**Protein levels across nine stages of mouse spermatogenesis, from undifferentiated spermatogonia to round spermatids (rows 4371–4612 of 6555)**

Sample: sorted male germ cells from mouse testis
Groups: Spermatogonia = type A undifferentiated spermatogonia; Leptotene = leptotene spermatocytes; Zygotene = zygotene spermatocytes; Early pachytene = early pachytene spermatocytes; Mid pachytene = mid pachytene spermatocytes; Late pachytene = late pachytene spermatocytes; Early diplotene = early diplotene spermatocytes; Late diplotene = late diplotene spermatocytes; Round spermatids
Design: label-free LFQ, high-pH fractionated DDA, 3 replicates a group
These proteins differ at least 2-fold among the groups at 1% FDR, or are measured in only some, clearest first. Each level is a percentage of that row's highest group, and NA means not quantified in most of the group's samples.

gene	description	Spermatogonia	Leptotene	Zygotene	Early pachytene	Mid pachytene	Late pachytene	Early diplotene	Late diplotene	Round spermatids
Hbs1l	HBS1-like protein	47	56	70	55	46	43	54	69	100
Rpl21	Large ribosomal subunit protein eL21	100	47	89	84	43	32	45	25	25
Vars2	Valine--tRNA ligase, mitochondrial	100	61	78	81	64	62	61	62	40
Btk	Tyrosine-protein kinase BTK	100	13	26	NA	17	22	NA	NA	NA
Clns1a	Methylosome subunit pICln	58	70	96	100	43	60	23	37	65
Ptgr2	Prostaglandin reductase 2	39	32	30	42	67	70	91	97	100
Tex9	Testis-expressed protein 9	27	30	29	26	58	61	57	100	46
Dcun1d1	DCN1-like protein 1	48	19	30	44	57	91	86	85	100
Kcnab2	Voltage-gated potassium channel subunit beta-2	40	100	19	24	21	16	NA	NA	NA
Vma21	Vacuolar ATPase assembly integral membrane protein Vma21	32	82	95	100	43	36	38	36	36
Znf22	Zinc finger protein 22	100	NA	22	43	31	63	16	15	24
Ccnt1	Cyclin-T1	100	41	22	41	35	27	20	16	12
Chchd5	Coiled-coil-helix-coiled-coil-helix domain-containing protein 5	32	36	21	10	38	100	49	49	71
Aprt	Adenine phosphoribosyltransferase	66	100	55	40	36	40	37	37	42
Fam76a	Protein FAM76A	33	5	16	10	17	26	29	36	100
Bccip	BRCA2 and CDKN1A-interacting protein	100	88	38	37	28	42	36	24	50
Mgat1	Alpha-1,3-mannosyl-glycoprotein 2-beta-N-acetylglucosaminyltransferase	100	7	10	3	4	NA	NA	NA	NA
Leng8	Leukocyte receptor cluster member 8 homolog	36	35	45	59	50	65	75	100	82
Taf9	Transcription initiation factor TFIID subunit 9	37	36	53	78	88	100	65	72	87
Lpin1	Phosphatidate phosphatase LPIN1	62	35	14	15	16	23	31	39	100
Med30	Mediator of RNA polymerase II transcription subunit 30	26	78	45	53	100	82	71	68	42
Dhx40	Probable ATP-dependent RNA helicase DHX40	38	45	100	55	57	67	58	55	41
Trio	Triple functional domain protein	100	NA	11	17	23	23	19	36	14
Coro1c	Coronin-1C	100	84	75	57	58	65	53	38	42
Psmd1	26S proteasome non-ATPase regulatory subunit 1	72	56	47	44	82	85	88	100	94
Tgfbi	Transforming growth factor-beta-induced protein ig-h3	NA	93	90	100	12	NA	NA	NA	28
Mycbp2	E3 ubiquitin-protein ligase MYCBP2	46	100	99	88	57	58	62	64	64
Rtn4ip1	NAD(P)H oxidoreductase RTN4IP1, mitochondrial	41	53	93	100	93	98	100	98	87
Rae1	mRNA export factor	51	90	100	85	65	59	45	47	56
Crcp	DNA-directed RNA polymerase III subunit RPC9	26	100	33	27	27	21	21	21	22
Rdh14	Retinol dehydrogenase 14	48	30	51	54	73	89	77	100	82
Vps4b	Vacuolar protein sorting-associated protein 4B	58	100	80	66	63	51	50	45	51
Ubl7	Ubiquitin-like protein 7	100	48	43	37	52	56	62	60	88
Mbtd1	MBT domain-containing protein 1	41	31	47	81	100	90	66	59	47
Znf629	Zinc finger protein 629	26	19	36	69	100	79	44	47	59
Ostc	Oligosaccharyltransferase complex subunit OSTC	13	28	73	70	44	92	32	100	49
Pacc1	Proton-activated chloride channel	62	78	100	82	44	34	NA	26	62
Klhdc10	Kelch domain-containing protein 10	100	86	44	55	26	24	29	54	74
Pum2	Pumilio homolog 2	100	43	11	19	21	22	20	40	14
Ndufs8	NADH dehydrogenase [ubiquinone] iron-sulfur protein 8, mitochondrial	44	34	24	52	91	76	60	97	100
Jmjd8	JmjC domain-containing protein 8	NA	13	NA	NA	43	85	91	100	84
Aggf1	Angiogenic factor with G patch and FHA domains 1	100	47	13	24	14	17	18	18	26
Rbsn	Rabenosyn-5	85	93	100	77	55	47	33	35	36
Nt5m	5'(3')-deoxyribonucleotidase, mitochondrial	41	NA	14	15	49	63	100	60	75
Snap29	Synaptosomal-associated protein 29	70	100	93	64	35	37	49	66	79
Pex13	Peroxisomal membrane protein PEX13	29	38	55	100	71	47	47	42	61
Cabcoco1	Ciliary-associated calcium-binding coiled-coil protein 1	NA	NA	NA	NA	25	48	93	100	85
Mark3	MAP/microtubule affinity-regulating kinase 3	91	100	93	67	59	48	34	41	61
Pi4kb	Phosphatidylinositol 4-kinase beta	100	60	46	45	56	40	36	24	22
Aldh1l1	Cytosolic 10-formyltetrahydrofolate dehydrogenase	77	100	46	44	20	14	28	14	21
Ccnd1	G1/S-specific cyclin-D1	70	19	43	37	66	69	78	100	96
Suds3	Sin3 histone deacetylase corepressor complex component SDS3	100	47	38	55	43	19	23	16	29
Polk	DNA polymerase kappa	16	NA	NA	NA	69	100	67	37	55
H2az2/H2az1	Histone H2A.V	56	56	100	95	11	37	7	31	29
Derpc	Decreased expression in renal and prostate cancer protein	78	53	40	68	100	93	95	51	69
Nop16	Nucleolar protein 16	100	88	53	46	65	59	49	58	33
St8sia4	CMP-N-acetylneuraminate-poly-alpha-2,8-sialyltransferase	NA	21	52	100	26	NA	NA	15	30
Acaa1a	3-ketoacyl-CoA thiolase A, peroxisomal	86	100	96	78	50	42	48	52	51
Mfsd10	Major facilitator superfamily domain-containing protein 10	100	19	30	20	NA	NA	NA	12	NA
Fibp	Acidic fibroblast growth factor intracellular-binding protein	45	80	76	89	100	95	70	55	37
Mrpl41	Large ribosomal subunit protein mL41	100	64	43	42	55	31	41	42	47
Commd9	COMM domain-containing protein 9	100	96	84	63	65	45	47	30	32
Mrpl21	Large ribosomal subunit protein bL21m	100	73	73	84	55	64	81	51	37
Dhx36	ATP-dependent DNA/RNA helicase DHX36	40	100	87	77	61	55	50	53	49
Rbm15b	Putative RNA-binding protein 15B	95	19	34	61	84	99	100	95	95
Nt5c2	Cytosolic purine 5'-nucleotidase	42	54	69	69	100	82	76	70	78
B4galt5	Beta-1,4-galactosyltransferase 5	100	53	40	21	14	NA	NA	NA	NA
Large2	Xylosyl- and glucuronyltransferase LARGE2	100	NA	2	NA	NA	NA	NA	NA	NA
Rars1	Arginine--tRNA ligase, cytoplasmic	100	88	67	54	50	60	46	49	59
Gnpnat1	Glucosamine 6-phosphate N-acetyltransferase	86	43	33	32	78	100	71	100	97
Lrmda	Leucine-rich melanocyte differentiation-associated protein	13	NA	64	NA	NA	63	100	85	99
Abcd1	ATP-binding cassette sub-family D member 1	33	35	100	98	66	44	35	33	71
Cc2d1a	Coiled-coil and C2 domain-containing protein 1A	95	100	64	51	45	51	40	36	46
Strbp	Spermatid perinuclear RNA-binding protein	41	78	100	93	97	93	89	76	86
Prorsd1	Prolyl-tRNA synthetase associated domain-containing protein 1	75	100	63	57	39	48	35	29	34
Msto1	Protein misato homolog 1	62	71	52	40	50	50	59	83	100
Clpb	Mitochondrial disaggregase	100	73	56	81	73	53	45	43	38
Apex1	DNA repair nuclease/redox regulator APEX1	100	66	47	41	51	39	36	41	54
Mblac2	Acyl-coenzyme A thioesterase MBLAC2	8	11	10	10	41	66	95	100	65
Cct7	T-complex protein 1 subunit eta	62	61	47	49	69	82	87	88	100
Xpo5	Exportin-5	100	47	47	52	81	86	57	48	70
Taok1	Serine/threonine-protein kinase TAO1	36	100	70	47	34	36	54	54	48
Cpsf4	Cleavage and polyadenylation specificity factor subunit 4	41	48	41	49	73	92	83	100	87
Polr2d	DNA-directed RNA polymerase II subunit RPB4	35	79	59	70	19	100	87	98	39
Ndufs4	NADH dehydrogenase [ubiquinone] iron-sulfur protein 4, mitochondrial	61	36	63	92	98	80	100	80	79
Cct4	T-complex protein 1 subunit delta	49	65	49	47	65	72	79	91	100
Haus2	HAUS augmin-like complex subunit 2	23	100	79	73	48	23	18	17	19
Stt3b	Dolichyl-diphosphooligosaccharide--protein glycosyltransferase subunit STT3B	42	66	82	100	60	60	80	93	90
Cpsf1	Cleavage and polyadenylation specificity factor subunit 1	56	52	45	56	64	60	79	100	91
Casp6	Caspase-6	100	48	53	43	19	17	17	20	21
Mcm3ap	Germinal-center associated nuclear protein	99	83	100	94	68	52	47	56	39
Actg1	Actin, cytoplasmic 2	100	68	48	46	70	69	75	83	91
Auh	Methylglutaconyl-CoA hydratase, mitochondrial	46	37	52	80	76	99	88	100	76
Traip	E3 ubiquitin-protein ligase TRAIP	100	41	20	42	49	35	32	NA	NA
Psmg1	Proteasome assembly chaperone 1	50	40	54	49	64	96	100	91	96
Mix23	Protein MIX23	42	50	95	100	80	83	74	89	74
Znhit6	Box C/D snoRNA protein 1	70	100	85	71	85	58	29	19	55
Emc10	ER membrane protein complex subunit 10	41	69	100	97	62	47	39	34	29
Cep70	Centrosomal protein of 70 kDa	29	42	84	100	82	83	46	61	27
Mpzl1	Myelin protein zero-like protein 1	24	13	27	100	23	13	NA	NA	NA
Srp19	Signal recognition particle 19 kDa protein	47	45	39	28	89	100	70	79	76
Purb	Transcriptional regulator protein Pur-beta	89	96	36	38	27	42	54	46	100
Ice2	Little elongation complex subunit 2	73	19	23	39	100	50	30	NA	NA
Lnpep	Leucyl-cystinyl aminopeptidase	39	77	89	100	82	59	54	63	52
Pfas	Phosphoribosylformylglycinamidine synthase	100	49	42	40	50	59	62	63	64
Ccnl1	Cyclin-L1	80	39	98	100	35	47	35	20	49
Psma3	Proteasome subunit alpha type-3	78	79	43	53	81	86	100	87	84
Clcn3	H(+)/Cl(-) exchange transporter 3	NA	21	100	35	10	NA	38	68	38
Itsn1	Intersectin-1	51	97	100	83	56	53	43	40	51
Tfeb	Transcription factor EB	100	45	31	29	8	NA	NA	NA	NA
Mak	Serine/threonine-protein kinase MAK	6	NA	14	8	45	93	73	100	68
Rpl30	Large ribosomal subunit protein eL30	100	57	44	47	53	38	59	70	62
Vrk1	Serine/threonine-protein kinase VRK1	41	64	82	81	88	100	77	75	72
Slc26a8	Testis anion transporter 1	NA	NA	NA	NA	NA	19	41	76	100
Spryd4	SPRY domain-containing protein 4	45	19	39	28	67	84	67	100	57
Gpcpd1	Glycerophosphocholine phosphodiesterase GPCPD1	37	100	76	64	80	71	60	47	52
Eif4a1	Eukaryotic initiation factor 4A-I	100	82	46	47	60	50	61	61	58
Zw10	Centromere/kinetochore protein zw10 homolog	44	55	53	46	72	85	83	100	74
Letmd1	LETM1 domain-containing protein 1	28	78	84	87	70	100	100	87	75
Zhx1	Zinc fingers and homeoboxes protein 1	27	22	100	62	53	48	33	28	26
Lrpprc	Leucine-rich PPR motif-containing protein, mitochondrial	100	65	68	83	78	72	66	66	44
Lca5l	Lebercilin-like protein	NA	NA	NA	27	56	80	81	100	57
Spc25	Kinetochore protein Spc25	94	81	53	39	69	85	77	100	71
Med17	Mediator of RNA polymerase II transcription subunit 17	43	89	73	67	100	96	99	81	72
Amacr	Alpha-methylacyl-CoA racemase	100	72	64	61	43	47	50	51	44
Ptp4a1	Protein tyrosine phosphatase type IVA 1	21	82	100	73	59	83	85	81	97
Dus3l	tRNA-dihydrouridine(47) synthase [NAD(P)(+)]-like	80	53	44	45	93	100	91	80	74
Tmem209	Transmembrane protein 209	70	66	94	100	68	58	52	72	40
Qdpr	Dihydropteridine reductase	58	100	78	61	56	61	50	35	48
Cdv3	Protein CDV3	100	85	78	66	43	41	38	41	70
Otud7b	OTU domain-containing protein 7B	96	48	53	24	100	75	48	62	100
Trpc4ap	Short transient receptor potential channel 4-associated protein	70	24	37	61	97	59	100	59	69
Recql	ATP-dependent DNA helicase Q1	35	59	100	79	63	58	52	52	57
Clint1	Clathrin interactor 1	53	45	53	66	80	100	89	80	81
Tbrg4	FAST kinase domain-containing protein 4	100	69	84	52	45	54	55	52	34
Pdxp	Chronophin	84	100	59	47	32	43	19	32	40
Cdnf	Cerebral dopamine neurotrophic factor	NA	29	45	100	35	68	66	86	52
Cfap184	Cilia- and flagella-associated protein 184	NA	NA	8	25	33	37	43	100	64
Lsm12	Protein LSM12	51	43	41	41	69	80	69	75	100
Arl14ep	ARL14 effector protein	64	73	78	100	78	53	40	30	42
Dlec1	Deleted in lung and esophageal cancer protein 1 homolog	15	5	18	100	3	13	27	27	17
Poc5	Centrosomal protein POC5	30	63	89	100	57	48	95	86	62
Epm2aip1	EPM2A-interacting protein 1	100	72	51	51	28	21	26	61	18
Dnajc8	DnaJ homolog subfamily C member 8	59	83	51	40	70	59	76	100	80
Uqcc1	Ubiquinol-cytochrome c reductase complex assembly factor 1	28	37	46	55	32	50	100	82	72
Dnajb5	DnaJ homolog subfamily B member 5	22	NA	16	22	19	52	37	100	67
Ctsa	Lysosomal protective protein	100	59	12	13	10	9	39	12	14
Rassf1	Ras association domain-containing protein 1	26	29	32	45	75	100	98	76	27
Parg	Poly(ADP-ribose) glycohydrolase	55	77	48	47	73	91	100	92	79
Xrcc5	X-ray repair cross-complementing protein 5	100	47	40	43	68	68	61	51	56
Snrpe	Small nuclear ribonucleoprotein E	64	66	86	100	31	31	40	63	49
Scaf1	Splicing factor, arginine/serine-rich 19	47	37	44	66	75	95	88	100	86
Jagn1	Protein jagunal homolog 1	31	36	94	86	52	70	83	90	100
Lamc1	Laminin subunit gamma-1	100	23	28	52	17	21	22	19	22
Sumf2	Inactive C-alpha-formylglycine-generating enzyme 2	100	31	46	34	30	29	31	37	41
Prss42	Serine protease 42	NA	13	NA	NA	NA	15	47	100	93
Kiaa1549	UPF0606 protein KIAA1549	100	29	NA	96	36	32	10	31	46
Rbbp9	Serine hydrolase RBBP9	100	64	40	52	53	26	23	22	22
Bbx	HMG box transcription factor BBX	16	71	61	19	NA	NA	NA	NA	100
Ppwd1	Peptidylprolyl isomerase domain and WD repeat-containing protein 1	100	60	53	48	55	53	42	49	69
Wdr90	WD repeat-containing protein 90	51	100	67	65	52	46	51	29	50
Fadd	FAS-associated death domain protein	100	48	32	23	38	44	32	32	35
Prps1	Ribose-phosphate pyrophosphokinase 1	40	88	77	52	55	58	70	79	100
Clpx	ATP-dependent clpX-like chaperone, mitochondrial	70	45	60	90	100	96	71	78	68
Mrps5	Small ribosomal subunit protein uS5m	45	42	100	75	27	37	55	15	20
Gtf2f2	General transcription factor IIF subunit 2	79	100	85	80	71	58	44	45	60
Mvp	Major vault protein	100	50	14	26	6	9	NA	NA	NA
Rpl34	Large ribosomal subunit protein eL34	100	21	17	20	72	61	40	32	78
Fer	Tyrosine-protein kinase Fer	20	35	47	30	37	27	16	58	100
Rab32	Ras-related protein Rab-32	100	NA	15	29	20	NA	7	NA	NA
Fastk	Fas-activated serine/threonine kinase	24	23	100	41	46	45	78	17	35
Med25	Mediator of RNA polymerase II transcription subunit 25	91	100	57	74	78	72	25	22	55
Pold3	DNA polymerase delta subunit 3	70	100	71	58	52	64	51	35	43
Ttf1	Transcription termination factor 1	49	29	79	69	81	100	82	88	41
Sdcbp	Syntenin-1	100	44	47	82	80	60	41	39	46
Atf7ip	Activating transcription factor 7-interacting protein 1	100	29	43	86	76	59	22	20	16
Ylpm1	YLP motif-containing protein 1	62	66	51	51	46	61	76	84	100
Ide	Insulin-degrading enzyme	92	56	54	52	46	63	70	77	100
Smchd1	Structural maintenance of chromosomes flexible hinge domain-containing protein 1	92	78	99	100	79	70	63	56	48
Fh	Fumarate hydratase, mitochondrial	86	100	94	68	57	50	44	47	50
Timm10	Mitochondrial import inner membrane translocase subunit Tim10	100	16	23	49	87	80	89	99	73
Pex14	Peroxisomal membrane protein PEX14	36	48	58	69	83	87	100	88	67
Slc38a10	Solute carrier family 38 member 10	42	33	49	60	50	47	67	100	98
Sirt5	NAD-dependent protein deacylase sirtuin-5, mitochondrial	26	27	33	31	36	58	100	78	73
Gtf2a2	Transcription initiation factor IIA subunit 2	14	24	11	22	42	63	100	72	69
Mad2l1bp	MAD2L1-binding protein	33	100	15	19	37	34	30	61	63
Cenpa	Histone H3-like centromeric protein A	59	44	100	53	29	25	24	29	16
Rbm12b1	RNA-binding protein 12B-A	26	20	18	30	29	44	62	100	52
Npm1	Nucleophosmin	100	68	72	63	52	38	50	45	42
Acbd6	Acyl-CoA-binding domain-containing protein 6	41	55	57	41	70	100	82	83	98
Paat	ATPase PAAT	50	40	48	66	100	95	75	53	55
Exosc7	Exosome complex exonuclease RRP42	100	69	64	54	83	43	48	55	47
Wdr83	WD repeat domain-containing protein 83	27	50	68	67	78	100	87	95	56
Eif3k	Eukaryotic translation initiation factor 3 subunit K	100	61	40	43	66	76	73	85	76
Tra2a	Transformer-2 protein homolog alpha	50	58	19	37	52	56	67	67	100
Ube2i	SUMO-conjugating enzyme UBC9	54	50	42	43	79	97	83	81	100
Fbxo22	F-box only protein 22	100	97	62	51	44	35	34	32	50
Cdkl2	Cyclin-dependent kinase-like 2	NA	25	88	59	100	71	64	53	32
Lbr	Delta(14)-sterol reductase LBR	100	38	54	62	62	79	76	62	60
Rab11fip1	Rab11 family-interacting protein 1	52	100	48	61	37	NA	NA	NA	19
Armc6	Armadillo repeat-containing protein 6	100	67	51	42	41	41	44	43	46
Mlf2	Myeloid leukemia factor 2	44	53	34	69	100	79	54	33	41
Atl2	Atlastin-2	40	46	51	61	93	100	83	98	97
Plekhg5	Pleckstrin homology domain-containing family G member 5	100	66	26	22	45	13	10	11	9
Spo11	Meiotic recombination protein SPO11	23	15	82	32	66	95	100	94	57
Smarcc2	SWI/SNF complex subunit SMARCC2	40	61	52	57	64	70	81	100	89
Snx9	Sorting nexin-9	100	49	40	42	46	45	40	44	43
Cyp2u1	Cytochrome P450 2U1	NA	NA	NA	NA	16	23	69	100	58
Adat3	Probable inactive tRNA-specific adenosine deaminase-like protein 3	27	18	20	25	34	61	46	53	100
Chmp1a	Charged multivesicular body protein 1a	100	38	78	78	44	48	53	54	61
Dnajb12	DnaJ homolog subfamily B member 12	83	92	100	90	37	36	40	46	54
Abracl	Costars family protein ABRACL	100	14	20	4	5	NA	NA	NA	4
Srsf5	Serine/arginine-rich splicing factor 5	53	45	59	64	68	89	96	100	95
Rbms2	RNA-binding motif, single-stranded-interacting protein 2	100	45	2	2	NA	NA	8	NA	NA
Zpr1	Zinc finger protein ZPR1	100	81	56	57	59	39	41	45	55
Pcyox1l	Prenylcysteine oxidase 1-like	100	6	42	25	19	NA	NA	27	NA
Kctd6	BTB/POZ domain-containing protein KCTD6	100	84	89	49	14	NA	NA	NA	NA
Preb	Guanine nucleotide-exchange factor SEC12	40	43	64	49	60	67	82	93	100
Dpp3	Dipeptidyl peptidase 3	100	79	57	48	49	44	48	43	56
Hras	GTPase HRas	75	33	69	100	36	46	42	24	56
Sumo2	Small ubiquitin-related modifier 2	30	68	47	39	77	73	96	100	66
Gyg1	Glycogenin-1	100	29	31	38	63	48	41	36	36
Col4a2	Collagen alpha-2(IV) chain	36	36	66	100	22	36	35	30	69
Ddx41	Probable ATP-dependent RNA helicase DDX41	71	43	50	59	73	94	91	78	100
Rragc	Ras-related GTP-binding protein C	19	100	59	21	37	38	34	40	42
Mttp	Microsomal triglyceride transfer protein large subunit	33	41	60	66	43	49	47	63	100
Q99KU6	Bombesin receptor-activated protein C6orf89 homolog	12	33	100	35	75	22	NA	NA	NA
Phip	PH-interacting protein	100	46	26	67	8	NA	21	36	46
Rce1	CAAX prenyl protease 2	28	18	38	41	60	59	100	76	60
Rpusd4	Pseudouridylate synthase RPUSD4, mitochondrial	100	46	83	65	22	20	NA	NA	18
Tomm20	Mitochondrial import receptor subunit TOM20 homolog	32	65	83	100	92	59	65	77	58
Rps6kb1	Ribosomal protein S6 kinase beta-1	42	100	39	47	33	29	22	23	19
Spout1	28S rRNA (uridine-N(3))-methyltransferase	100	56	37	28	25	33	29	76	79
Pfdn1	Prefoldin subunit 1	76	100	80	64	62	46	42	39	54
Clasp1	CLIP-associating protein 1	100	50	44	44	37	41	49	58	78
Peli1	E3 ubiquitin-protein ligase pellino homolog 1	18	78	71	45	50	37	17	42	100
Ncstn	Nicastrin	48	41	71	100	80	66	87	94	75
Magi1	Membrane-associated guanylate kinase, WW and PDZ domain-containing protein 1	100	99	69	29	12	NA	24	32	31
Timm29	Mitochondrial import inner membrane translocase subunit Tim29	78	32	43	61	93	100	86	99	76
Akap8l	A-kinase anchor protein 8-like	39	57	49	62	81	73	67	83	100
Ccdc88b	Coiled-coil domain-containing protein 88B	51	42	95	62	18	55	35	59	100
Sypl1	Synaptophysin-like protein 1	24	32	52	81	100	83	58	57	86